== Lipid profiles of human Hep3B hepatoma cells expressing wild-type or I148M PNPLA3, with and without oleic acid ==

Hep3B is a human hepatoma cell line. Here it was engineered to express either wild-type PNPLA3 or the I148M variant. PNPLA3 is a patatin-like lipase found on lipid droplets, and its I148M form is the strongest common genetic risk factor for fatty liver disease; the variant builds up on droplets and impairs triglyceride breakdown. Each line was grown in basal medium or with 100 µM oleic acid bound to BSA for 24 h, which loads the cells with fatty acid for storage as triglyceride.

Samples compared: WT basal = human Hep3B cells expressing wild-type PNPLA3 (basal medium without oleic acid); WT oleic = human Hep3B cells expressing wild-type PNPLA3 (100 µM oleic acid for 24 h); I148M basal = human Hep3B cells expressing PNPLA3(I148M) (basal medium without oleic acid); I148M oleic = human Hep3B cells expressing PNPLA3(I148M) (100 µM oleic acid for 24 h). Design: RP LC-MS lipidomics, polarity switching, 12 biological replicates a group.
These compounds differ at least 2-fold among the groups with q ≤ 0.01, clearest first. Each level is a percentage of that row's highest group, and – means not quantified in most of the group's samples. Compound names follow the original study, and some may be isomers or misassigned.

Molecule	WT basal	WT oleic	I148M basal	I148M oleic
TG 60:7	8	76	19	100
DG 42:5	9	71	12	100
TG 58:8	7	55	16	100
TG 56:8	7	53	17	100
PE 14:0/20:5	100	15	64	4
TG 52:8	9	51	26	100
DG 36:2	17	100	12	92
PE 16:1_20:5	100	15	81	5
DG 38:2	15	100	12	88
PC 16:0_20:3	100	24	91	15
TG 62:13	6	34	14	100
PE 14:0/20:4	100	20	75	11
PC 14:0/20:4	100	26	68	16
TG 64:12	6	40	23	100
TG 60:13	7	37	23	100
TG 58:9	6	49	22	100
TG 60:6	13	63	28	100
TG 54:8	14	52	33	100
TG 58:7	13	70	33	100
PE 18:1/22:1	8	33	16	100
PI 16:0_22:6	100	21	59	15
TG 56:3	22	89	16	100
TG 58:3	20	97	13	100
PE 16:1_20:4	100	22	98	13
TG 54:9	11	49	27	100
TG 64:8	8	46	31	100
TG 62:12	8	41	21	100
DG 40:7	14	56	24	100
TG 64:11	9	56	38	100
TG 56:6	20	71	30	100
TG 64:7	13	76	30	100
PE-NMe2 18:1_18:2	100	32	81	21
TG 60:8	11	51	27	100
DG 42:6	18	71	20	100
LPE 16:0	100	24	79	13
PC 18:0/20:5	93	30	100	17
FA 18:1	20	100	14	83
TG 54:3	29	92	25	100
TG 60:3	23	100	13	79
TG 55:8	11	42	45	100
TG 62:6	13	60	27	100
TG 52:4	27	100	28	96
TG 50:7	15	50	43	100
TG 56:7	21	67	39	100
PE 18:1/18:1	23	70	28	100
TG 62:8	11	47	39	100
DG 40:2	26	100	17	90
TG 46:0	100	21	69	18
TG 54:7	23	61	50	100
PC 42:11	94	35	100	19
TG 56:9	17	47	29	100
TG 66:7	13	69	25	100
PI 16:0_20:3	100	27	88	22
PE-NMe2 16:0_18:1	100	26	99	17
PC 42:9	100	40	88	28
PC 16:0/20:5	100	42	86	18
TG 54:4	27	81	34	100
TG 60:11	14	41	28	100
PE 16:1_18:2	86	29	100	21
TG 62:10	16	52	36	100
TG 50:3	32	99	37	100
PI 16:0_20:4	100	26	75	23
TG 56:10	17	47	32	100
TG 62:3	24	100	13	70
TG 60:10	15	48	28	100
TG 58:12	16	39	46	100
PE 18:1/20:1	23	67	22	100
PG 38:6	100	26	85	15
PS 16:0_20:3	100	29	62	17
CE 22:6	65	13	100	19
GlcCer 42:1	100	23	85	27
TG 62:9	17	48	39	100
PE 16:0/18:3	100	28	99	22
LPE 17:0	89	36	100	30
PS 16:0_20:4	100	49	45	14
TG 58:11	18	47	45	100
PC 18:1/20:1	29	83	34	100
PS 16:0_22:6	100	41	66	20
DG 32:0	100	33	92	24
TG 60:5	23	54	42	100
TG 55:3	35	100	27	89
TG 57:8	19	49	38	100
DG 38:5	32	87	38	100
PC 16:0/18:3	100	28	76	23
TG 60:9	20	55	38	100
TG 60:4	30	100	25	85
PC 18:1/18:1	30	82	30	100
TG 59:5	21	59	51	100
PC 16:0/20:4	99	42	100	32
TG 56:5	28	68	41	100
PC 15:0/20:4	100	36	96	31
PC 42:8	100	37	90	27
DG 40:6	29	98	39	100
TG 64:10	18	50	48	100
TG 47:0	100	32	66	28
DG 34:0	100	39	100	30
PE 16:0/16:1	91	28	100	28
TG 53:3	42	100	34	90
LPC 14:0	100	37	97	25
TG 44:0	100	33	67	30
LPE 16:1	88	32	100	20
TG 64:6	21	74	37	100
TG 57:3	37	100	26	92
PE 16:0/20:5	100	37	63	21
DG 38:3	37	100	32	89
LPE 18:0	99	46	100	37
PC 42:10	100	45	97	37
PE 14:0/22:6	100	42	91	26
TG 48:0	100	32	75	31
TG 58:5	26	63	47	100
TG 60:12	22	38	49	100
PI 18:1_18:1	26	67	26	100
PC 20:4_20:4	100	47	80	39
TG 48:1	100	45	75	34
PE 37:6	100	49	80	33
TG 52:3	48	100	44	100
PE 18:1/22:6	39	98	40	100
DG 40:5	38	81	45	100
TG 62:11	24	36	59	100
PC 16:1_20:5	100	70	73	24
TG 54:6	33	68	70	100
FA 20:1	31	95	31	100
PE 18:0/18:3	100	42	81	36
PC 18:0/20:3	98	45	100	37
TG 49:0	100	40	89	37
CAR 18:1	36	83	51	100
TG 62:5	31	71	60	100
TG 59:7	28	62	67	100
TG 62:4	31	100	27	77
TG 57:5	30	69	51	100
TG 55:7	31	60	55	100
TG 58:4	30	87	55	100
PC 16:0/22:6	100	57	86	42
TG 48:4	37	92	37	100
PC 18:1_19:2	85	51	100	43
PC 17:1_20:4	100	50	91	46
PE 18:0/20:5	100	50	86	34
PC 17:1/18:2	84	45	100	51
PC 18:0/20:4	100	38	85	36
TG 47:1	100	48	68	36
TG 56:2	52	100	41	90
TG 50:1	100	57	84	45
TG 56:0	100	42	82	33
PC 14:0/16:1	89	49	100	37
TG 42:0	100	39	77	34
TG 52:5	38	77	53	100
TG 50:4	42	93	43	100
TG 55:0	100	44	92	56
TG 50:0	100	45	89	44
PI 18:0_22:6	100	51	72	37
TG 55:4	39	91	52	100
SM 44:3;O2	46	82	47	100
TG 53:0	100	40	87	61
TG 49:1	100	56	71	43
PI 16:0_18:1	100	59	75	41
TG 51:0	100	46	92	56
PE 16:0/20:4	100	58	72	41
TG 50:5	42	89	52	100
TG 57:4	39	79	65	100
Cer 42:1	100	53	87	49
TG 52:7	42	50	100	92
TG 55:6	45	69	64	100
TG 54:0	100	47	92	61
TG 51:4	50	87	45	100
PE 20:1_22:6	40	99	43	100
TG 53:4	48	91	48	100
PC 18:1/22:1	44	94	41	100
TG 53:6	43	63	79	100
TG 52:6	44	70	88	100
TG 54:5	43	80	57	100
TG 55:2	59	100	45	98
TG 52:0	100	48	89	61
LPC 17:1	100	57	100	47
TG 50:6	47	68	89	100
PE P-18:0/18:1	47	69	69	100

Many triglyceride and diglyceride species are highest in cells fed oleic acid, and most of these triglycerides peak in the I148M line. Several phosphatidylethanolamine and phosphatidylcholine species carrying arachidonate (20:4) or eicosapentaenoate (20:5), and a phosphatidylinositol carrying docosahexaenoate (22:6), are instead highest in wild-type cells in basal medium and lowest in the I148M cells given oleic acid. The wild-type and mutant cells are separately engineered lines, so some differences between them may reflect the lines themselves rather than the variant. Each group's 12 samples include technical repeats (three per sample), so they come from fewer independent cultures.